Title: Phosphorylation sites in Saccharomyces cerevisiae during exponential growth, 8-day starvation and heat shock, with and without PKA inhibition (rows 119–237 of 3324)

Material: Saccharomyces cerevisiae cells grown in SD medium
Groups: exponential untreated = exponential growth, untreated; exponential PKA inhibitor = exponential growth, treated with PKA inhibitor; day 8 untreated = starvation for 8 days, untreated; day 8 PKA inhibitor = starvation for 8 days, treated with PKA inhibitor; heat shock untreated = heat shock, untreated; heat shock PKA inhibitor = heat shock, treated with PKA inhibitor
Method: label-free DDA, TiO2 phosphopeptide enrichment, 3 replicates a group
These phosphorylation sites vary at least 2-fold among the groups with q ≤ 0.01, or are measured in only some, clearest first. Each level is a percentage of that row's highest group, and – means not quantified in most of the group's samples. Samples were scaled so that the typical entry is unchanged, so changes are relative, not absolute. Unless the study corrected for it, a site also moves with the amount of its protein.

VPS13 S1364 [Q07878]	exponential untreated = 47, exponential PKA inhibitor = 54, day 8 untreated = 100, day 8 PKA inhibitor = 3, heat shock untreated = 47, heat shock PKA inhibitor = 45
SCP160 T50 [P06105]	exponential untreated = 5, exponential PKA inhibitor = 11, day 8 untreated = 100, day 8 PKA inhibitor = 20, heat shock untreated = 30, heat shock PKA inhibitor = 46
HBT1 S979 [Q07653]	exponential untreated = 2, exponential PKA inhibitor = 1, day 8 untreated = 51, day 8 PKA inhibitor = 100, heat shock untreated = <1, heat shock PKA inhibitor = 11
YRB1 S60 [P41920]	exponential untreated = –, exponential PKA inhibitor = 2, day 8 untreated = 16, day 8 PKA inhibitor = 100, heat shock untreated = 9, heat shock PKA inhibitor = 12
SIP5 T438 [P40210]	exponential untreated = –, exponential PKA inhibitor = –, day 8 untreated = 100, day 8 PKA inhibitor = 5, heat shock untreated = 2, heat shock PKA inhibitor = 1
ABP1 S192 [P15891]	exponential untreated = –, exponential PKA inhibitor = 3, day 8 untreated = 44, day 8 PKA inhibitor = 100, heat shock untreated = 2, heat shock PKA inhibitor = 5
YRO2 T341 [P38079]	exponential untreated = 4, exponential PKA inhibitor = 3, day 8 untreated = 100, day 8 PKA inhibitor = 75, heat shock untreated = 13, heat shock PKA inhibitor = 12
SLN1 S833 [P39928]	exponential untreated = 63, exponential PKA inhibitor = 100, day 8 untreated = 5, day 8 PKA inhibitor = 8, heat shock untreated = 49, heat shock PKA inhibitor = 35
RLF2 S94 [Q12495]	exponential untreated = 100, exponential PKA inhibitor = 66, day 8 untreated = –, day 8 PKA inhibitor = 4, heat shock untreated = 73, heat shock PKA inhibitor = 36
ABP1 S183 [P15891]	exponential untreated = 6, exponential PKA inhibitor = 4, day 8 untreated = 48, day 8 PKA inhibitor = 100, heat shock untreated = 8, heat shock PKA inhibitor = 9
AGE2 T168 [P40529]	exponential untreated = –, exponential PKA inhibitor = 3, day 8 untreated = 100, day 8 PKA inhibitor = 26, heat shock untreated = 3, heat shock PKA inhibitor = 2
SNQ2 T1153 [P32568]	exponential untreated = 35, exponential PKA inhibitor = 70, day 8 untreated = 3, day 8 PKA inhibitor = 13, heat shock untreated = 44, heat shock PKA inhibitor = 100
YMR074C S121 [Q04773]	exponential untreated = –, exponential PKA inhibitor = 2, day 8 untreated = 100, day 8 PKA inhibitor = 39, heat shock untreated = –, heat shock PKA inhibitor = 10
SEG1 S100 [Q04279]	exponential untreated = 6, exponential PKA inhibitor = 3, day 8 untreated = –, day 8 PKA inhibitor = 100, heat shock untreated = 5, heat shock PKA inhibitor = 7
PFK26 S170 [P40433]	exponential untreated = –, exponential PKA inhibitor = 2, day 8 untreated = 78, day 8 PKA inhibitor = 100, heat shock untreated = –, heat shock PKA inhibitor = –
BUL2 T22 [Q03758]	exponential untreated = 100, exponential PKA inhibitor = 17, day 8 untreated = 16, day 8 PKA inhibitor = 5, heat shock untreated = 14, heat shock PKA inhibitor = 3
ROD1 S713 [Q02805]	exponential untreated = –, exponential PKA inhibitor = 1, day 8 untreated = 99, day 8 PKA inhibitor = 100, heat shock untreated = 4, heat shock PKA inhibitor = 4
GIP2 S238 [P40036]	exponential untreated = –, exponential PKA inhibitor = –, day 8 untreated = 8, day 8 PKA inhibitor = 100, heat shock untreated = 3, heat shock PKA inhibitor = 14
RPH1 S72 [P39956]	exponential untreated = –, exponential PKA inhibitor = –, day 8 untreated = 23, day 8 PKA inhibitor = 100, heat shock untreated = 3, heat shock PKA inhibitor = 3
TSL1 S216 [P38427]	exponential untreated = <1, exponential PKA inhibitor = 8, day 8 untreated = 41, day 8 PKA inhibitor = 100, heat shock untreated = 1, heat shock PKA inhibitor = 4
TRA1 S542 [P38811]	exponential untreated = –, exponential PKA inhibitor = 2, day 8 untreated = 100, day 8 PKA inhibitor = 76, heat shock untreated = 2, heat shock PKA inhibitor = 4
GTS1 S184 [P40956]	exponential untreated = –, exponential PKA inhibitor = –, day 8 untreated = 100, day 8 PKA inhibitor = 14, heat shock untreated = 2, heat shock PKA inhibitor = 2
NUP100 T776 [Q02629]	exponential untreated = 2, exponential PKA inhibitor = 2, day 8 untreated = 100, day 8 PKA inhibitor = 71, heat shock untreated = 3, heat shock PKA inhibitor = 4
HSP12 S87 [P22943]	exponential untreated = 4, exponential PKA inhibitor = 11, day 8 untreated = 69, day 8 PKA inhibitor = 100, heat shock untreated = 5, heat shock PKA inhibitor = 12
KAR3 S68 [P17119]	exponential untreated = 100, exponential PKA inhibitor = 46, day 8 untreated = 7, day 8 PKA inhibitor = 4, heat shock untreated = 21, heat shock PKA inhibitor = 16
FUN19 S207 [P28003]	exponential untreated = 2, exponential PKA inhibitor = 12, day 8 untreated = 17, day 8 PKA inhibitor = 100, heat shock untreated = 5, heat shock PKA inhibitor = 19
ARE2 S176 [P53629]	exponential untreated = 8, exponential PKA inhibitor = 4, day 8 untreated = 100, day 8 PKA inhibitor = 88, heat shock untreated = 7, heat shock PKA inhibitor = 20
AIM21 S257 [P40563]	exponential untreated = 5, exponential PKA inhibitor = 3, day 8 untreated = 100, day 8 PKA inhibitor = 93, heat shock untreated = 33, heat shock PKA inhibitor = 19
RRP43 S26 [P25359]	exponential untreated = –, exponential PKA inhibitor = –, day 8 untreated = 48, day 8 PKA inhibitor = 100, heat shock untreated = 4, heat shock PKA inhibitor = 7
MLF3 S14 [P32047]	exponential untreated = 20, exponential PKA inhibitor = 100, day 8 untreated = 3, day 8 PKA inhibitor = 9, heat shock untreated = 24, heat shock PKA inhibitor = 56
NUP159 S805 [P40477]	exponential untreated = 94, exponential PKA inhibitor = 100, day 8 untreated = 7, day 8 PKA inhibitor = 8, heat shock untreated = 75, heat shock PKA inhibitor = 59
ACE2 S714 [P21192]	exponential untreated = 82, exponential PKA inhibitor = 78, day 8 untreated = 4, day 8 PKA inhibitor = 12, heat shock untreated = 89, heat shock PKA inhibitor = 100
VHS3 T90 [Q08438]	exponential untreated = 3, exponential PKA inhibitor = 3, day 8 untreated = 100, day 8 PKA inhibitor = 42, heat shock untreated = –, heat shock PKA inhibitor = 10
RPL7A T8 [P05737]	exponential untreated = 12, exponential PKA inhibitor = 15, day 8 untreated = 78, day 8 PKA inhibitor = 100, heat shock untreated = 12, heat shock PKA inhibitor = 5
ESC1 S1326 [Q03661]	exponential untreated = 100, exponential PKA inhibitor = 91, day 8 untreated = 5, day 8 PKA inhibitor = 4, heat shock untreated = 11, heat shock PKA inhibitor = –
IGD1 S64 [P43598]	exponential untreated = 6, exponential PKA inhibitor = 13, day 8 untreated = 100, day 8 PKA inhibitor = 70, heat shock untreated = 9, heat shock PKA inhibitor = 7
VNX1 S110 [P42839]	exponential untreated = 4, exponential PKA inhibitor = 9, day 8 untreated = 100, day 8 PKA inhibitor = 29, heat shock untreated = 14, heat shock PKA inhibitor = 18
PGM2 S119 [P37012]	exponential untreated = 5, exponential PKA inhibitor = 11, day 8 untreated = 100, day 8 PKA inhibitor = 32, heat shock untreated = 6, heat shock PKA inhibitor = 26
REG1 S977 [Q00816]	exponential untreated = –, exponential PKA inhibitor = <1, day 8 untreated = 100, day 8 PKA inhibitor = 58, heat shock untreated = 2, heat shock PKA inhibitor = 3
HSC82 T529 [P15108]	exponential untreated = –, exponential PKA inhibitor = 3, day 8 untreated = 100, day 8 PKA inhibitor = 42, heat shock untreated = 16, heat shock PKA inhibitor = 5
SSA1 S551 [P10591]	exponential untreated = –, exponential PKA inhibitor = 4, day 8 untreated = 100, day 8 PKA inhibitor = 51, heat shock untreated = 16, heat shock PKA inhibitor = 11
NPA3 S352 [P47122]	exponential untreated = 3, exponential PKA inhibitor = 1, day 8 untreated = 100, day 8 PKA inhibitor = 46, heat shock untreated = 6, heat shock PKA inhibitor = 11
CUE5 S220 [Q08412]	exponential untreated = 5, exponential PKA inhibitor = 8, day 8 untreated = 76, day 8 PKA inhibitor = 100, heat shock untreated = 3, heat shock PKA inhibitor = 6
RPS31 S122 [P05759]	exponential untreated = 7, exponential PKA inhibitor = –, day 8 untreated = 100, day 8 PKA inhibitor = 26, heat shock untreated = 11, heat shock PKA inhibitor = 5
HSP104 S206 [P31539]	exponential untreated = 4, exponential PKA inhibitor = 6, day 8 untreated = 100, day 8 PKA inhibitor = 35, heat shock untreated = 22, heat shock PKA inhibitor = 16
KSP1 S529 [P38691]	exponential untreated = 41, exponential PKA inhibitor = 100, day 8 untreated = 4, day 8 PKA inhibitor = 12, heat shock untreated = 26, heat shock PKA inhibitor = 61
TSA1 T174 [P34760]	exponential untreated = –, exponential PKA inhibitor = –, day 8 untreated = 100, day 8 PKA inhibitor = 5, heat shock untreated = 5, heat shock PKA inhibitor = 1
DBP2 S90 [P24783]	exponential untreated = 42, exponential PKA inhibitor = 33, day 8 untreated = 7, day 8 PKA inhibitor = 4, heat shock untreated = 97, heat shock PKA inhibitor = 100
PFK1 S192 [P16861]	exponential untreated = 5, exponential PKA inhibitor = 4, day 8 untreated = 100, day 8 PKA inhibitor = 29, heat shock untreated = 10, heat shock PKA inhibitor = 7
TSL1 S253 [P38427]	exponential untreated = –, exponential PKA inhibitor = –, day 8 untreated = 35, day 8 PKA inhibitor = 100, heat shock untreated = –, heat shock PKA inhibitor = 2
EFR3 S774 [Q03653]	exponential untreated = 100, exponential PKA inhibitor = 89, day 8 untreated = 7, day 8 PKA inhibitor = 16, heat shock untreated = 76, heat shock PKA inhibitor = 50
MDH2 T6 [P22133]	exponential untreated = –, exponential PKA inhibitor = 3, day 8 untreated = 100, day 8 PKA inhibitor = 73, heat shock untreated = –, heat shock PKA inhibitor = 2
MLF3 S171 [P32047]	exponential untreated = 44, exponential PKA inhibitor = 100, day 8 untreated = 3, day 8 PKA inhibitor = 5, heat shock untreated = 28, heat shock PKA inhibitor = 33
SSD1 S322 [P24276]	exponential untreated = 4, exponential PKA inhibitor = –, day 8 untreated = 100, day 8 PKA inhibitor = 13, heat shock untreated = 2, heat shock PKA inhibitor = 4
SCS2 T204 [P40075]	exponential untreated = 6, exponential PKA inhibitor = 4, day 8 untreated = 17, day 8 PKA inhibitor = 100, heat shock untreated = –, heat shock PKA inhibitor = 1
SSD1 S480 [P24276]	exponential untreated = <1, exponential PKA inhibitor = 3, day 8 untreated = 36, day 8 PKA inhibitor = 100, heat shock untreated = –, heat shock PKA inhibitor = 2
SGV1 S400 [P23293]	exponential untreated = –, exponential PKA inhibitor = 2, day 8 untreated = 74, day 8 PKA inhibitor = 100, heat shock untreated = 2, heat shock PKA inhibitor = –
BOI1 T670 [P38041]	exponential untreated = 30, exponential PKA inhibitor = 14, day 8 untreated = 22, day 8 PKA inhibitor = 5, heat shock untreated = 100, heat shock PKA inhibitor = 76
MUK1 S245 [Q02866]	exponential untreated = 100, exponential PKA inhibitor = 46, day 8 untreated = 5, day 8 PKA inhibitor = 58, heat shock untreated = 53, heat shock PKA inhibitor = 50
HBT1 S1036 [Q07653]	exponential untreated = 1, exponential PKA inhibitor = 14, day 8 untreated = 49, day 8 PKA inhibitor = 100, heat shock untreated = 3, heat shock PKA inhibitor = 28
ELO2 T334 [P25358]	exponential untreated = 100, exponential PKA inhibitor = 56, day 8 untreated = 5, day 8 PKA inhibitor = 8, heat shock untreated = 93, heat shock PKA inhibitor = 95
VPS54 S69 [Q12071]	exponential untreated = 47, exponential PKA inhibitor = 100, day 8 untreated = 3, day 8 PKA inhibitor = 11, heat shock untreated = 32, heat shock PKA inhibitor = 37
RPL7A S11 [P05737]	exponential untreated = 15, exponential PKA inhibitor = 16, day 8 untreated = 36, day 8 PKA inhibitor = 100, heat shock untreated = 15, heat shock PKA inhibitor = 2
HBT1 S993 [Q07653]	exponential untreated = –, exponential PKA inhibitor = 3, day 8 untreated = 100, day 8 PKA inhibitor = 85, heat shock untreated = 6, heat shock PKA inhibitor = 16
TSL1 S138 [P38427]	exponential untreated = –, exponential PKA inhibitor = 10, day 8 untreated = 50, day 8 PKA inhibitor = 100, heat shock untreated = –, heat shock PKA inhibitor = 4
YGR130C S281 [P53278]	exponential untreated = 3, exponential PKA inhibitor = 5, day 8 untreated = 100, day 8 PKA inhibitor = 49, heat shock untreated = 14, heat shock PKA inhibitor = 23
KSP1 T526 [P38691]	exponential untreated = 70, exponential PKA inhibitor = 100, day 8 untreated = 5, day 8 PKA inhibitor = 17, heat shock untreated = 30, heat shock PKA inhibitor = 61
PDA1 S313 [P16387]	exponential untreated = 55, exponential PKA inhibitor = 50, day 8 untreated = 6, day 8 PKA inhibitor = 5, heat shock untreated = 30, heat shock PKA inhibitor = 100
NUR1 S474 [Q12066]	exponential untreated = 97, exponential PKA inhibitor = 52, day 8 untreated = 8, day 8 PKA inhibitor = 10, heat shock untreated = 100, heat shock PKA inhibitor = 48
TAT1 S13 [P38085]	exponential untreated = 100, exponential PKA inhibitor = 58, day 8 untreated = 2, day 8 PKA inhibitor = 2, heat shock untreated = 16, heat shock PKA inhibitor = 12
MSN4 S488 [P33749]	exponential untreated = 100, exponential PKA inhibitor = 4, day 8 untreated = 13, day 8 PKA inhibitor = 9, heat shock untreated = 49, heat shock PKA inhibitor = –
MDG1 S297 [P53885]	exponential untreated = 47, exponential PKA inhibitor = –, day 8 untreated = 100, day 8 PKA inhibitor = –, heat shock untreated = 3, heat shock PKA inhibitor = 6
GIN4 S486 [Q12263]	exponential untreated = 47, exponential PKA inhibitor = 9, day 8 untreated = –, day 8 PKA inhibitor = 3, heat shock untreated = 100, heat shock PKA inhibitor = 27
PGK1 T392 [P00560]	exponential untreated = –, exponential PKA inhibitor = –, day 8 untreated = 100, day 8 PKA inhibitor = 28, heat shock untreated = –, heat shock PKA inhibitor = 3
HBT1 S962 [Q07653]	exponential untreated = 3, exponential PKA inhibitor = 7, day 8 untreated = 20, day 8 PKA inhibitor = 95, heat shock untreated = 18, heat shock PKA inhibitor = 100
PUP2 S251 [P32379]	exponential untreated = 8, exponential PKA inhibitor = 11, day 8 untreated = 100, day 8 PKA inhibitor = 64, heat shock untreated = 12, heat shock PKA inhibitor = 10
TSL1 S157 [P38427]	exponential untreated = 6, exponential PKA inhibitor = 32, day 8 untreated = 2, day 8 PKA inhibitor = –, heat shock untreated = 100, heat shock PKA inhibitor = –
FMN1 Y147 [Q03778]	exponential untreated = 3, exponential PKA inhibitor = –, day 8 untreated = 93, day 8 PKA inhibitor = 100, heat shock untreated = 17, heat shock PKA inhibitor = 15
ABP1 T181 [P15891]	exponential untreated = 4, exponential PKA inhibitor = 4, day 8 untreated = 38, day 8 PKA inhibitor = 100, heat shock untreated = 7, heat shock PKA inhibitor = 6
SUI3 S92 [P09064]	exponential untreated = 3, exponential PKA inhibitor = 3, day 8 untreated = 100, day 8 PKA inhibitor = 50, heat shock untreated = 14, heat shock PKA inhibitor = 18
MLF3 S11 [P32047]	exponential untreated = 52, exponential PKA inhibitor = 100, day 8 untreated = 5, day 8 PKA inhibitor = 10, heat shock untreated = 58, heat shock PKA inhibitor = 69
GPD1 T11 [Q00055]	exponential untreated = 8, exponential PKA inhibitor = 5, day 8 untreated = 100, day 8 PKA inhibitor = 13, heat shock untreated = 3, heat shock PKA inhibitor = –
ILS1 T406 [P09436]	exponential untreated = –, exponential PKA inhibitor = –, day 8 untreated = 100, day 8 PKA inhibitor = 19, heat shock untreated = 6, heat shock PKA inhibitor = 8
CDC19 S22 [P00549]	exponential untreated = –, exponential PKA inhibitor = –, day 8 untreated = 100, day 8 PKA inhibitor = 5, heat shock untreated = 79, heat shock PKA inhibitor = 64
YNL115C S22 [P53925]	exponential untreated = 3, exponential PKA inhibitor = 11, day 8 untreated = 26, day 8 PKA inhibitor = 100, heat shock untreated = 12, heat shock PKA inhibitor = 23
MSC3 S660 [Q05812]	exponential untreated = 33, exponential PKA inhibitor = 100, day 8 untreated = 8, day 8 PKA inhibitor = 3, heat shock untreated = 67, heat shock PKA inhibitor = 64
YAP1 T165 [P19880]	exponential untreated = 5, exponential PKA inhibitor = 10, day 8 untreated = 100, day 8 PKA inhibitor = 43, heat shock untreated = 14, heat shock PKA inhibitor = 22
AKL1 T550 [P38080]	exponential untreated = 4, exponential PKA inhibitor = 5, day 8 untreated = 100, day 8 PKA inhibitor = 8, heat shock untreated = 15, heat shock PKA inhibitor = 21
SIZ1 S794 [Q04195]	exponential untreated = 40, exponential PKA inhibitor = 100, day 8 untreated = –, day 8 PKA inhibitor = 5, heat shock untreated = –, heat shock PKA inhibitor = 8
TDH3 T252 [P00359]	exponential untreated = 9, exponential PKA inhibitor = 3, day 8 untreated = 95, day 8 PKA inhibitor = 100, heat shock untreated = 16, heat shock PKA inhibitor = 13
GTS1 S179 [P40956]	exponential untreated = –, exponential PKA inhibitor = –, day 8 untreated = 100, day 8 PKA inhibitor = 13, heat shock untreated = 1, heat shock PKA inhibitor = –
HAP2 T265 [P06774]	exponential untreated = 7, exponential PKA inhibitor = 8, day 8 untreated = 100, day 8 PKA inhibitor = 52, heat shock untreated = 10, heat shock PKA inhibitor = 17
HRK1 S549 [Q08732]	exponential untreated = –, exponential PKA inhibitor = –, day 8 untreated = 100, day 8 PKA inhibitor = 19, heat shock untreated = 2, heat shock PKA inhibitor = 3
GRE1 S162 [Q08969]	exponential untreated = –, exponential PKA inhibitor = 2, day 8 untreated = 4, day 8 PKA inhibitor = 100, heat shock untreated = –, heat shock PKA inhibitor = –
ITR1 S46 [P30605]	exponential untreated = 100, exponential PKA inhibitor = 91, day 8 untreated = 6, day 8 PKA inhibitor = 12, heat shock untreated = 11, heat shock PKA inhibitor = 6
BUD3 S1063 [P25558]	exponential untreated = 38, exponential PKA inhibitor = 34, day 8 untreated = –, day 8 PKA inhibitor = 3, heat shock untreated = 59, heat shock PKA inhibitor = 100
CCL1 S293 [P37366]	exponential untreated = –, exponential PKA inhibitor = 4, day 8 untreated = 100, day 8 PKA inhibitor = 80, heat shock untreated = 2, heat shock PKA inhibitor = –
PEX19 S304 [Q07418]	exponential untreated = 29, exponential PKA inhibitor = 54, day 8 untreated = 100, day 8 PKA inhibitor = 72, heat shock untreated = 5, heat shock PKA inhibitor = 4
DPS1 S14 [P04802]	exponential untreated = –, exponential PKA inhibitor = 8, day 8 untreated = 32, day 8 PKA inhibitor = 100, heat shock untreated = 3, heat shock PKA inhibitor = 8
AVT4 T53 [P50944]	exponential untreated = 67, exponential PKA inhibitor = 51, day 8 untreated = –, day 8 PKA inhibitor = 5, heat shock untreated = 100, heat shock PKA inhibitor = 66
CDC33 T22 [P07260]	exponential untreated = 3, exponential PKA inhibitor = 4, day 8 untreated = 100, day 8 PKA inhibitor = 32, heat shock untreated = 14, heat shock PKA inhibitor = 10
HBT1 S113 [Q07653]	exponential untreated = 1, exponential PKA inhibitor = 10, day 8 untreated = 16, day 8 PKA inhibitor = 100, heat shock untreated = –, heat shock PKA inhibitor = 8
TY1B-PL S411 [Q12414]	exponential untreated = 100, exponential PKA inhibitor = –, day 8 untreated = 9, day 8 PKA inhibitor = 1, heat shock untreated = –, heat shock PKA inhibitor = 8
SOK1 S245 [P40317]	exponential untreated = 7, exponential PKA inhibitor = –, day 8 untreated = 100, day 8 PKA inhibitor = 76, heat shock untreated = 4, heat shock PKA inhibitor = –
TPM1 S109 [P17536]	exponential untreated = 2, exponential PKA inhibitor = –, day 8 untreated = 77, day 8 PKA inhibitor = 100, heat shock untreated = 14, heat shock PKA inhibitor = 8
SVL3 S662 [Q03088]	exponential untreated = 100, exponential PKA inhibitor = 65, day 8 untreated = 6, day 8 PKA inhibitor = 16, heat shock untreated = 6, heat shock PKA inhibitor = 6
AIM21 S36 [P40563]	exponential untreated = 5, exponential PKA inhibitor = 8, day 8 untreated = 100, day 8 PKA inhibitor = 34, heat shock untreated = 12, heat shock PKA inhibitor = 14
MBR1 T136 [P23493]	exponential untreated = –, exponential PKA inhibitor = 9, day 8 untreated = 84, day 8 PKA inhibitor = 100, heat shock untreated = 4, heat shock PKA inhibitor = 15
YMR124W S348 [P39523]	exponential untreated = 100, exponential PKA inhibitor = 91, day 8 untreated = 7, day 8 PKA inhibitor = 15, heat shock untreated = 13, heat shock PKA inhibitor = 17
PAM1 S552 [P37304]	exponential untreated = 100, exponential PKA inhibitor = 45, day 8 untreated = –, day 8 PKA inhibitor = 5, heat shock untreated = 7, heat shock PKA inhibitor = –
EEB1 S154 [Q02891]	exponential untreated = 10, exponential PKA inhibitor = 10, day 8 untreated = 43, day 8 PKA inhibitor = 100, heat shock untreated = 6, heat shock PKA inhibitor = 12
CUS1 T112 [Q02554]	exponential untreated = 4, exponential PKA inhibitor = –, day 8 untreated = 100, day 8 PKA inhibitor = 65, heat shock untreated = –, heat shock PKA inhibitor = –
EFR3 T754 [Q03653]	exponential untreated = 3, exponential PKA inhibitor = 3, day 8 untreated = 100, day 8 PKA inhibitor = 24, heat shock untreated = 11, heat shock PKA inhibitor = 8
HXT2 S11 [P23585]	exponential untreated = 3, exponential PKA inhibitor = 17, day 8 untreated = –, day 8 PKA inhibitor = –, heat shock untreated = 100, heat shock PKA inhibitor = 55
BUD3 S1075 [P25558]	exponential untreated = 92, exponential PKA inhibitor = 40, day 8 untreated = 5, day 8 PKA inhibitor = 9, heat shock untreated = 100, heat shock PKA inhibitor = 89
IML2 S250 [P47031]	exponential untreated = –, exponential PKA inhibitor = –, day 8 untreated = 100, day 8 PKA inhibitor = 38, heat shock untreated = 3, heat shock PKA inhibitor = –
PIN4 S189 [P34217]	exponential untreated = 5, exponential PKA inhibitor = 8, day 8 untreated = 100, day 8 PKA inhibitor = 46, heat shock untreated = 21, heat shock PKA inhibitor = 16
SSE1 T100 [P32589]	exponential untreated = 3, exponential PKA inhibitor = –, day 8 untreated = 100, day 8 PKA inhibitor = 41, heat shock untreated = 10, heat shock PKA inhibitor = –
MRH1 S299 [Q12117]	exponential untreated = 16, exponential PKA inhibitor = 15, day 8 untreated = 100, day 8 PKA inhibitor = 54, heat shock untreated = 7, heat shock PKA inhibitor = 6